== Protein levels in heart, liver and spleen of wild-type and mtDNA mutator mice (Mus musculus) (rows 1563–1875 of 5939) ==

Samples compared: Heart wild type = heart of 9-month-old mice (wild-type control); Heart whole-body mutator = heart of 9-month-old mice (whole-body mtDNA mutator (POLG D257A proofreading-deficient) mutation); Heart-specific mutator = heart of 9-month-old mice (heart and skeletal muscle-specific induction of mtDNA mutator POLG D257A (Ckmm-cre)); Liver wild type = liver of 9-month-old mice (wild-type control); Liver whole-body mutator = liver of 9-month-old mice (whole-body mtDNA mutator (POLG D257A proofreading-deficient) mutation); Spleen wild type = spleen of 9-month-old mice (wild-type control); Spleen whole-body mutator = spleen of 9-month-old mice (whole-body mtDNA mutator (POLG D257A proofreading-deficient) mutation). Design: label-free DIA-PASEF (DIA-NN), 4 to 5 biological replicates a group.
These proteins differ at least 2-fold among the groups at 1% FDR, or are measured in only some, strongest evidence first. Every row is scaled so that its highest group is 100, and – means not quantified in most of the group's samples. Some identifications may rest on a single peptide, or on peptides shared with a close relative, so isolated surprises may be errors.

gene,protein_name,Heart wild type,Heart whole-body mutator,Heart-specific mutator,Liver wild type,Liver whole-body mutator,Spleen wild type,Spleen whole-body mutator
Tln1,Talin-1,19,28,20,19,22,72,100
Ces2c,Acylcarnitine hydrolase,–,–,–,100,25,5,3
Sec23b,Protein transport protein Sec23B,25,31,25,99,76,100,86
Grk2,Beta-adrenergic receptor kinase 1,20,21,25,25,25,100,69
Tpk1,Thiamine pyrophosphokinase 1,26,23,27,100,90,37,29
Fech,"Ferrochelatase, mitochondrial",86,86,100,57,71,19,40
Usp28,Ubiquitin carboxyl-terminal hydrolase 28,95,100,92,25,24,21,21
Rnaseh2a,Ribonuclease H2 subunit A,13,13,13,24,33,63,100
Pycr2,Pyrroline-5-carboxylate reductase 2,16,31,18,15,30,57,100
Plbd1,Phospholipase B-like 1,25,20,27,32,47,100,72
Ugt1a6,UDP-glucuronosyltransferase 1A6,–,–,–,100,64,7,7
Mrpl24,Large ribosomal subunit protein uL24m,78,100,81,51,65,21,29
Tlcd2,TLC domain-containing protein 2,–,–,–,100,52,–,7
Cnp,"2',3'-cyclic-nucleotide 3'-phosphodiesterase",17,16,16,19,21,100,44
Tlcd4,TLC domain-containing protein 4,–,–,–,86,100,3,10
Mtif2,"Translation initiation factor IF-2, mitochondrial",100,93,98,55,60,20,29
Tmem120a,Transmembrane protein 120A,22,17,22,100,97,16,21
Bud31,Protein BUD31 homolog,16,19,19,42,38,100,76
Nlrx1,NLR family member X1,94,94,100,39,41,23,36
Dag1,Dystroglycan 1,98,100,91,26,26,23,17
Tmem53,Transmembrane protein 53,100,79,88,89,92,11,24
Afg3l1,Mitochondrial inner membrane m-AAA protease component AFG3L1,78,100,96,80,98,24,43
Obscn,Obscurin,75,78,100,8,8,–,9
Mrm2,"rRNA methyltransferase 2, mitochondrial",92,100,93,56,73,18,31
Mrpl35,Large ribosomal subunit protein bL35m,100,100,84,49,58,19,17
Ociad1,OCIA domain-containing protein 1,84,100,80,47,52,19,25
Gpd2,"Glycerol-3-phosphate dehydrogenase, mitochondrial",28,32,30,83,100,32,38
Dst,Dystonin,94,84,100,24,26,22,23
Ehbp1l1,EH domain-binding protein 1-like protein 1,100,92,97,27,24,64,75
Serpina3k,Serine protease inhibitor A3K,100,45,65,39,24,39,12
Slc67a1,Solute carrier family 22 member 18,–,–,–,100,88,11,17
Glrx2,"Glutaredoxin-2, mitochondrial",98,86,100,34,32,19,21
Xrn2,5'-3' exoribonuclease 2,26,23,25,52,58,100,92
Sat2,Thialysine N-epsilon-acetyltransferase,24,24,29,96,100,20,17
Serpinb6,Serpin B6,70,81,69,19,24,100,66
Gatd1,Glutamine amidotransferase-like class 1 domain-containing protein 1,22,32,23,80,81,100,86
Slco2b1,Solute carrier organic anion transporter family member 2B1,6,6,12,100,71,21,13
Naxd,ATP-dependent (S)-NAD(P)H-hydrate dehydratase,89,100,89,56,64,23,29
Dhtkd1,2-oxoadipate dehydrogenase complex component E1,–,100,–,70,94,4,5
Kctd12,BTB/POZ domain-containing protein KCTD12,23,29,24,20,35,100,56
Mrpl49,Large ribosomal subunit protein mL49,75,100,78,47,55,21,28
Cystm1,Cysteine-rich and transmembrane domain-containing protein 1,100,88,98,24,30,27,20
Rftn1,Raftlin,77,97,76,16,24,100,70
Cyp39a1,24-hydroxycholesterol 7-alpha-hydroxylase,21,17,17,58,100,11,11
Abcb7,"Iron-sulfur clusters transporter ABCB7, mitochondrial",92,86,100,56,74,19,32
Grb2,Growth factor receptor-bound protein 2,37,34,37,22,22,100,64
Mid1ip1,Mid1-interacting protein 1,36,40,39,100,66,–,13
Syk,Tyrosine-protein kinase SYK,18,24,19,15,20,100,67
Tubb1,Tubulin beta-1 chain,15,26,12,8,12,55,100
Dnajb1,DnaJ homolog subfamily B member 1,26,28,30,57,53,89,100
Psmb8,Proteasome subunit beta type-8,24,28,21,62,73,100,83
Rras2,Ras-related protein R-Ras2,87,100,97,27,27,42,23
Nomo1,BOS complex subunit NOMO1,44,43,47,100,96,27,38
Myadm,Myeloid-associated differentiation marker,100,86,76,23,20,23,17
Rab27a,Ras-related protein Rab-27A,17,20,14,14,15,68,100
Farp2,"FERM, ARHGEF and pleckstrin domain-containing protein 2",36,30,37,99,100,25,20
Nhp2,H/ACA ribonucleoprotein complex subunit 2,25,21,27,71,60,100,99
Fam210b,"Protein FAM210B, mitochondrial",20,24,23,85,100,15,30
Bccip,BRCA2 and CDKN1A-interacting protein,26,30,29,81,86,74,100
Hcfc1,Host cell factor 1,26,28,26,40,40,100,83
Pcmt1,Protein-L-isoaspartate(D-aspartate) O-methyltransferase,90,91,100,25,24,39,40
Rpl23,Large ribosomal subunit protein uL14,26,29,30,100,90,62,91
Mrpl17,Large ribosomal subunit protein bL17m,79,100,83,55,64,16,29
Polg2,DNA polymerase subunit gamma-2,86,95,100,69,72,27,22
Adck5,Uncharacterized aarF domain-containing protein kinase 5,49,51,45,69,100,16,23
Mbl2,Mannose-binding protein C,27,21,23,100,75,18,8
Popdc2,Popeye domain-containing protein 2,98,100,84,–,–,–,11
Pds5a,Sister chromatid cohesion protein PDS5 homolog A,23,24,23,42,42,100,94
Pgm2,Phosphopentomutase,23,34,24,27,35,100,91
Rps15a,Small ribosomal subunit protein uS8,28,28,25,100,92,51,77
Mrps14,Small ribosomal subunit protein uS14m,88,100,93,56,67,19,25
Plekhm2,Pleckstrin homology domain-containing family M member 2,100,86,92,20,31,36,42
Selp,P-selectin,–,44,28,5,9,55,100
Mrps25,Small ribosomal subunit protein mS25,89,100,87,67,91,19,41
Ank3,Ankyrin-3,100,94,95,47,46,24,24
Coch,Cochlin,–,–,–,4,6,100,23
Atg7,Ubiquitin-like modifier-activating enzyme ATG7,27,24,29,100,80,45,53
Lman1,Protein ERGIC-53,28,25,27,100,86,25,26
Papln,Papilin,85,86,100,9,21,16,21
Nsun2,RNA cytosine C(5)-methyltransferase NSUN2,26,28,28,46,46,60,100
Lrrc25,Leucine-rich repeat-containing protein 25,10,10,14,11,26,100,84
Adprh,ADP-ribosylhydrolase ARH1,81,88,89,30,28,100,81
Chchd6,MICOS complex subunit Mic25,97,96,100,25,27,23,35
Rdx,Radixin,36,38,37,100,83,31,31
Cyp4f13,Cytochrome P450 CYP4F13,–,–,–,100,83,15,9
Mrps28,Small ribosomal subunit protein bS1m,86,100,93,54,63,21,34
Mad2l1,Mitotic spindle assembly checkpoint protein MAD2A,24,26,25,26,25,68,100
Pla2g4f,Cytosolic phospholipase A2 zeta,100,82,83,48,74,–,6
Ggact,Gamma-glutamylaminecyclotransferase,27,26,27,100,87,22,21
Errfi1,ERBB receptor feedback inhibitor 1,–,–,31,80,100,4,–
Trip10,Cdc42-interacting protein 4,100,99,95,25,24,39,34
Mocs1,Molybdenum cofactor biosynthesis protein 1,35,35,38,96,100,20,27
Mrpl9,Large ribosomal subunit protein bL9m,82,100,88,56,65,22,27
Hnrnpa0,Heterogeneous nuclear ribonucleoprotein A0,23,24,22,29,33,100,91
Tomm5,Mitochondrial import receptor subunit TOM5 homolog,85,100,88,28,21,23,29
Abca8b,ABC-type organic anion transporter ABCA8B,45,48,44,85,100,14,26
Rps8,Small ribosomal subunit protein eS8,26,26,24,100,90,56,78
Hsp90b1,Endoplasmin,22,24,22,96,96,100,53
Pycr3,Pyrroline-5-carboxylate reductase 3,25,23,23,100,82,35,41
Cspg4,Chondroitin sulfate proteoglycan 4,84,100,87,–,22,17,15
Mrps34,Small ribosomal subunit protein mS34,95,100,93,65,80,22,33
Nos3,Nitric oxide synthase 3,98,100,86,23,33,30,30
Galt,Galactose-1-phosphate uridylyltransferase,48,46,44,100,89,24,19
Mrps2,Small ribosomal subunit protein uS2m,100,94,97,69,88,20,37
Psph,Phosphoserine phosphatase,22,29,23,29,28,54,100
Dap3,Small ribosomal subunit protein mS29,93,98,100,65,83,21,40
Coa5,Cytochrome c oxidase assembly factor 5,55,100,73,23,53,15,17
Tmem242,Transmembrane protein 242,85,92,100,24,27,–,18
Sf3b6,Splicing factor 3B subunit 6,26,30,24,52,52,100,96
Snrpf,Small nuclear ribonucleoprotein F,21,29,24,50,51,100,87
Ptcd2,"Pentatricopeptide repeat-containing protein 2, mitochondrial",84,99,100,41,54,20,29
Abcb4,Phosphatidylcholine translocator ABCB4,35,34,31,74,100,21,15
Stt3b,Dolichyl-diphosphooligosaccharide--protein glycosyltransferase subunit STT3B,24,28,24,94,100,48,48
Aqp9,Aquaporin-9,–,–,–,83,100,–,8
Mrps27,Small ribosomal subunit protein mS27,97,100,92,63,78,24,36
Pon3,Serum paraoxonase/lactonase 3,18,19,18,84,100,28,18
Cpn2,Carboxypeptidase N subunit 2,83,85,100,70,56,32,21
Ppp1cb,Serine/threonine-protein phosphatase PP1-beta catalytic subunit,100,87,88,28,32,34,31
Nans,N-acetylneuraminate-9-phosphate synthase,22,23,22,42,40,100,82
Nfyb,Nuclear transcription factor Y subunit beta,14,14,14,16,12,100,60
Dmpk,Myotonin-protein kinase,100,84,94,–,16,8,7
Alb,Albumin,90,100,87,41,47,29,22
H2-DMb2,H2-M beta 2,–,–,–,5,5,100,27
Fgf1,Fibroblast growth factor 1,87,100,85,22,19,19,21
Ppcs,Phosphopantothenate--cysteine ligase,51,53,51,100,96,35,23
Prkcd,Protein kinase C delta type,24,26,21,19,23,100,70
Gimap4,GTPase IMAP family member 4,22,26,23,21,26,100,35
Sync,Syncoilin,89,97,100,–,–,15,–
Acsm3,"Acyl-coenzyme A synthetase ACSM3, mitochondrial",–,–,–,85,100,4,4
Pip4k2a,Phosphatidylinositol 5-phosphate 4-kinase type-2 alpha,19,22,20,19,22,100,88
Rbp4,Retinol-binding protein 4,60,56,63,88,100,21,14
Ddx5,Probable ATP-dependent RNA helicase DDX5,23,30,26,50,56,85,100
Srsf7,Serine/arginine-rich splicing factor 7,26,28,28,61,58,100,85
Xdh,Xanthine dehydrogenase/oxidase,47,47,46,100,92,24,27
H2-D1,"H-2 class I histocompatibility antigen, D-B alpha chain",15,18,20,36,48,100,77
Mis18bp1,Mis18-binding protein 1,–,100,–,–,–,5,13
Pnp,Purine nucleoside phosphorylase,24,28,28,84,100,73,95
Elovl6,Very long chain fatty acid elongase 6,–,–,–,100,77,10,6
Rps20,Small ribosomal subunit protein uS10,29,31,31,100,82,44,71
U2af2,Splicing factor U2AF 65 kDa subunit,26,27,25,57,58,100,94
Arhgef1,Rho guanine nucleotide exchange factor 1,26,23,24,26,27,100,64
Mrps15,Small ribosomal subunit protein uS15m,100,97,84,69,81,23,41
Kif1c,Kinesin-like protein KIF1C,99,92,100,70,62,30,25
Bsg,Basigin,96,100,89,36,46,15,26
Utp11,Probable U3 small nucleolar RNA-associated protein 11,21,15,15,36,34,68,100
Mospd2,Motile sperm domain-containing protein 2,24,27,26,96,100,52,53
Mtch1,Mitochondrial carrier homolog 1,100,93,90,54,55,22,29
Sik3,Serine/threonine-protein kinase SIK3,78,100,79,47,51,24,31
S100a11,Protein S100-A11,24,39,22,11,14,100,79
Rdh14,Retinol dehydrogenase 14,94,100,98,39,45,26,26
Isoc2a,Isochorismatase domain-containing protein 2A,81,79,89,97,100,18,31
Fhl3,Four and a half LIM domains protein 3,97,89,100,20,21,87,63
Plin3,Perilipin-3,100,72,76,33,25,23,17
Cd151,CD151 antigen,85,100,81,22,24,27,31
Fnbp1,Formin-binding protein 1,25,29,25,21,20,100,72
Tmco1,Calcium load-activated calcium channel,27,28,28,95,100,24,31
Ambp,Protein AMBP,43,58,48,87,100,23,21
Ptpn1,Tyrosine-protein phosphatase non-receptor type 1,21,22,22,34,42,100,85
Arpc2,Actin-related protein 2/3 complex subunit 2,26,27,26,44,52,100,81
St3gal1,"CMP-N-acetylneuraminate-beta-galactosamide-alpha-2,3-sialyltransferase 1",–,24,17,78,100,37,41
Adss1,Adenylosuccinate synthetase isozyme 1,91,89,100,21,32,26,22
Camk2g,Calcium/calmodulin-dependent protein kinase type II subunit gamma,100,78,100,27,26,37,37
Rpl31,Large ribosomal subunit protein eL31,29,30,30,100,88,68,98
Pex13,Peroxisomal membrane protein PEX13,34,42,37,100,87,22,19
Lyn,Tyrosine-protein kinase Lyn,25,26,27,36,37,100,73
Nasp,Nuclear autoantigenic sperm protein,21,16,28,20,24,78,100
Calr,Calreticulin,22,24,23,100,83,82,67
Aars2,"Alanine--tRNA ligase, mitochondrial",91,97,100,67,87,23,38
Vars2,"Valine--tRNA ligase, mitochondrial",100,93,100,48,54,28,34
Fsd2,Fibronectin type III and SPRY domain-containing protein 2,100,78,96,17,15,–,–
Copa,Coatomer subunit alpha,30,30,30,100,91,52,54
Pbxip1,Pre-B-cell leukemia transcription factor-interacting protein 1,100,100,96,20,22,45,45
Creg1,Protein CREG1,20,17,24,68,67,100,75
Oxsm,"3-oxoacyl-[acyl-carrier-protein] synthase, mitochondrial",86,96,93,76,100,25,28
Gcsh,"Glycine cleavage system H protein, mitochondrial",72,94,69,79,100,9,19
Coro1b,Coronin-1B,24,29,25,49,57,100,77
Mrps33,Small ribosomal subunit protein mS33,90,100,98,83,99,22,30
Prkcb,Protein kinase C beta type,23,23,22,17,18,100,63
Hnrnpc,Heterogeneous nuclear ribonucleoproteins C1/C2,22,25,25,42,43,100,87
Lcat,Phosphatidylcholine-sterol acyltransferase,61,53,57,100,86,25,21
Apol9a,Apol9a protein,–,–,–,52,100,3,–
Rassf2,Ras association domain-containing protein 2,–,7,–,7,–,100,42
Man2b1,Lysosomal alpha-mannosidase,24,30,31,100,92,89,99
Sulf2,Extracellular sulfatase Sulf-2,100,95,86,–,–,24,14
Tbcel,Tubulin-specific chaperone cofactor E-like protein,20,25,23,100,56,29,36
Gclm,Glutamate--cysteine ligase regulatory subunit,25,20,25,100,95,38,55
Ace,Angiotensin-converting enzyme,100,96,88,25,23,24,19
Ighm,Immunoglobulin heavy constant mu,30,11,32,24,7,100,17
Obsl1,Obscurin-like protein 1,100,85,96,–,–,9,8
Gapdh,Glyceraldehyde-3-phosphate dehydrogenase,96,100,98,58,60,31,25
Ubtf,Nucleolar transcription factor 1,27,32,29,36,34,100,97
Pard6b,Partitioning defective 6 homolog beta,100,–,35,35,34,15,12
Prg2,Bone marrow proteoglycan,–,–,8,12,13,84,100
Aifm2,Ferroptosis suppressor protein 1,90,95,88,100,96,35,30
Hm13,Signal peptide peptidase,23,27,25,100,80,77,60
Arl8a,ADP-ribosylation factor-like protein 8A,31,38,28,26,33,100,78
S100a10,Protein S100-A10,76,100,77,18,20,64,28
Sf3b5,Splicing factor 3B subunit 5,22,28,29,41,44,100,90
Marcks,Myristoylated alanine-rich C-kinase substrate,22,19,19,14,18,100,93
Stk10,Serine/threonine-protein kinase 10,23,24,25,14,19,100,63
Snrpa1,U2 small nuclear ribonucleoprotein A',29,33,32,54,60,97,100
Dbnl,Drebrin-like protein,18,24,21,26,31,100,69
Slc25a45,Solute carrier family 25 member 45,–,–,–,100,93,16,23
Hsd17b11,Estradiol 17-beta-dehydrogenase 11,27,23,25,98,100,28,22
Fyco1,FYVE and coiled-coil domain-containing protein 1,98,93,100,46,44,31,38
Ddx17,Probable ATP-dependent RNA helicase DDX17,24,24,24,39,40,100,79
Lyar,Cell growth-regulating nucleolar protein,17,20,18,27,25,46,100
P4hb,Protein disulfide-isomerase,11,14,16,100,100,26,28
Sirpa,Tyrosine-protein phosphatase non-receptor type substrate 1,34,29,34,19,28,100,87
Necap2,Adaptin ear-binding coat-associated protein 2,21,25,17,21,28,76,100
Ldlr,Low-density lipoprotein receptor,18,–,27,100,79,14,9
Gfer,FAD-linked sulfhydryl oxidase ALR,71,62,67,86,100,15,27
Elmo1,Engulfment and cell motility protein 1,19,25,21,17,22,100,66
Nid2,Nidogen-2,88,100,87,23,25,29,29
Phpt1,14 kDa phosphohistidine phosphatase,100,87,99,27,25,32,26
Plgrkt,Plasminogen receptor (KT),30,30,29,15,22,100,85
Asb2,Ankyrin repeat and SOCS box protein 2,94,77,100,–,–,16,17
Pacs1,Phosphofurin acidic cluster sorting protein 1,88,95,95,26,33,97,100
Cd34,Hematopoietic progenitor cell antigen CD34,73,100,75,18,15,28,23
Cdh5,Cadherin-5,92,100,86,37,37,34,28
Actr3,Actin-related protein 3,24,26,25,44,50,100,73
Rpl3l,Large ribosomal subunit protein uL3-like,100,69,87,21,12,–,–
Hnrnpa1,Heterogeneous nuclear ribonucleoprotein A1,28,29,27,29,28,100,93
Plg,Plasminogen,100,92,91,100,89,32,23
Lcp2,Lymphocyte cytosolic protein 2,–,28,–,16,18,100,92
Q8C3W1,Uncharacterized protein C1orf198 homolog,47,41,40,21,19,100,86
H2-K1,"H-2 class I histocompatibility antigen, K-B alpha chain",16,23,20,79,85,100,65
Tmx4,Thioredoxin-related transmembrane protein 4,100,85,93,25,31,34,42
Inppl1,"Phosphatidylinositol 3,4,5-trisphosphate 5-phosphatase 2",100,78,93,32,33,34,31
Slc31a1,High affinity copper uptake protein 1,–,35,21,100,95,13,13
Rhot1,Mitochondrial Rho GTPase 1,100,99,97,68,74,26,46
Hsp90aa1,Heat shock protein HSP 90-alpha,28,30,27,76,64,65,100
Crls1,Cardiolipin synthase (CMP-forming),21,25,34,74,100,11,20
Slc35a3,UDP-N-acetylglucosamine transporter,–,–,–,100,91,11,12
env,Envelope polyprotein,15,15,19,31,29,84,100
Pzp,Pregnancy zone protein,84,92,100,59,59,33,22
Ncf1,Neutrophil cytosol factor 1,19,13,11,19,32,98,100
Cpn1,Carboxypeptidase N catalytic chain,91,87,100,99,83,35,22
Septin6,Septin-6,15,19,14,17,17,100,67
Tcea1,Transcription elongation factor A protein 1,21,19,23,33,36,100,85
Tns1,Tensin-1,91,100,83,28,29,52,42
Mrps17,Small ribosomal subunit protein uS17m,92,100,89,59,71,18,34
Mrpl32,Large ribosomal subunit protein bL32m,96,100,89,60,67,23,32
Man2b2,Epididymis-specific alpha-mannosidase,29,37,30,90,86,100,88
Atp1a3,Sodium/potassium-transporting ATPase subunit alpha-3,100,61,83,–,28,13,12
Nudt5,ADP-sugar pyrophosphatase,23,25,24,48,47,62,100
Pank4,4'-phosphopantetheine phosphatase,100,77,97,30,31,27,25
Raver1,Ribonucleoprotein PTB-binding 1,26,29,27,29,29,100,76
Armc1,Armadillo repeat-containing protein 1,87,100,81,62,67,22,37
Ctsa,Lysosomal protective protein,30,29,32,66,93,100,72
Prss34,Mast cell protease-11,–,–,9,13,12,100,66
Ndufaf7,"Protein arginine methyltransferase NDUFAF7, mitochondrial",92,100,86,39,45,24,36
Ldha,L-lactate dehydrogenase A chain,57,67,58,84,100,27,29
Cyp2j6,Cytochrome P450 2J6,–,–,–,100,83,9,–
Tmed5,Transmembrane emp24 domain-containing protein 5,23,26,27,89,100,60,51
Mrpl27,Large ribosomal subunit protein bL27m,86,100,88,45,52,20,25
Smarcc2,SWI/SNF complex subunit SMARCC2,26,27,29,38,36,100,77
Erp29,Endoplasmic reticulum resident protein 29,24,27,23,51,44,100,87
Smpx,Small muscular protein,100,92,77,4,–,–,–
Sae1,SUMO-activating enzyme subunit 1,28,31,30,36,42,97,100
Mdp1,Magnesium-dependent phosphatase 1,99,78,100,30,27,43,27
Lias,"Lipoyl synthase, mitochondrial",98,100,100,48,53,21,35
Pcmtd1,Protein-L-isoaspartate O-methyltransferase domain-containing protein 1,52,53,52,100,97,30,26
Fhod1,FH1/FH2 domain-containing protein 1,25,22,23,23,26,100,96
Cuedc2,CUE domain-containing protein 2,100,81,89,18,14,46,55
Atad3a,ATPase family AAA domain-containing protein 3A,86,93,86,86,100,22,41
Rbbp4,Histone-binding protein RBBP4,21,23,21,38,37,100,86
Plcd1,"1-phosphatidylinositol 4,5-bisphosphate phosphodiesterase delta-1",98,90,100,22,22,44,31
Mrpl4,Large ribosomal subunit protein uL4m,92,100,87,52,65,20,31
Prim1,DNA primase small subunit,–,–,–,10,9,54,100
Ap1s3,AP-1 complex subunit sigma-3,–,–,–,11,9,100,43
Gnl3,Guanine nucleotide-binding protein-like 3,29,26,28,32,35,55,100
Serpinh1,Serpin H1,95,73,100,17,17,44,49
Ddx46,Probable ATP-dependent RNA helicase DDX46,30,31,31,56,56,100,91
CEFIP,Cardiac-enriched FHL2-interacting protein,100,78,92,–,–,13,–
Hirip3,HIRA-interacting protein 3,–,–,–,13,9,59,100
Magi3,"Membrane-associated guanylate kinase, WW and PDZ domain-containing protein 3",100,85,93,73,65,21,24
Ivns1abp,Influenza virus NS1A-binding protein homolog,100,80,86,45,40,28,29
Arpc4,Actin-related protein 2/3 complex subunit 4,24,25,23,46,50,100,84
Alkbh7,"Alpha-ketoglutarate-dependent dioxygenase alkB homolog 7, mitochondrial",96,84,100,41,43,23,30
Plk1,Serine/threonine-protein kinase PLK1,35,40,50,16,11,49,100
Dek,Protein DEK,18,23,21,26,32,100,97
C8b,Complement component C8 beta chain,100,52,83,69,44,34,14
Rpl24,Large ribosomal subunit protein eL24,28,33,33,100,96,63,89
Slc44a2,Choline transporter-like protein 2,87,67,78,23,28,100,82
Arcn1,Coatomer subunit delta,30,32,32,100,89,63,60
Api5,Apoptosis inhibitor 5,27,30,31,46,44,100,87
Khsrp,Far upstream element-binding protein 2,17,20,20,45,48,85,100
Clasp1,CLIP-associating protein 1,88,79,100,27,26,34,45
Pkig,cAMP-dependent protein kinase inhibitor gamma,56,100,60,15,10,34,21
Nip7,60S ribosome subunit biogenesis protein NIP7 homolog,18,17,22,55,49,54,100
Cybb,NADPH oxidase 2,20,24,21,38,54,100,92
Dynll1,"Dynein light chain 1, cytoplasmic",26,38,34,22,28,100,93
Ear2,Eosinophil cationic protein 2,–,–,–,15,12,100,60
Npepps,Puromycin-sensitive aminopeptidase,100,87,97,35,30,36,31
Ptma,Prothymosin alpha,15,21,18,22,25,100,93
Acp5,Tartrate-resistant acid phosphatase type 5,16,–,–,63,37,100,54
Snx5,Sorting nexin-5,30,36,32,54,65,100,72
Sco1,"Protein SCO1 homolog, mitochondrial",91,100,81,38,40,19,25
Prpsap1,Phosphoribosyl pyrophosphate synthase-associated protein 1,27,28,30,100,79,45,45
Rpl35,Large ribosomal subunit protein uL29,30,27,29,92,100,62,96
Mix23,Protein MIX23,100,86,94,96,93,21,30
Sec24d,"SEC24 homolog D, COPII coat complex component",21,20,20,100,87,35,26
Psme3,Proteasome activator complex subunit 3,24,21,26,43,43,64,100
Fgr,Tyrosine-protein kinase Fgr,47,–,41,17,20,100,72
Rbm25,RNA-binding protein 25,26,29,32,49,50,95,100
Mrpl34,Large ribosomal subunit protein bL34m,65,100,72,37,44,19,28
Nfu1,"NFU1 iron-sulfur cluster scaffold homolog, mitochondrial",72,100,77,27,34,14,27
Scrn3,Secernin-3,98,77,93,100,82,26,25
Copb1,Coatomer subunit beta,29,30,30,100,91,55,55
Rab8b,Ras-related protein Rab-8B,29,42,35,21,27,100,96
Rrp1b,Ribosomal RNA processing protein 1 homolog B,22,19,16,23,27,52,100
Llgl2,LLGL scribble cell polarity complex component 2,50,55,52,100,97,21,19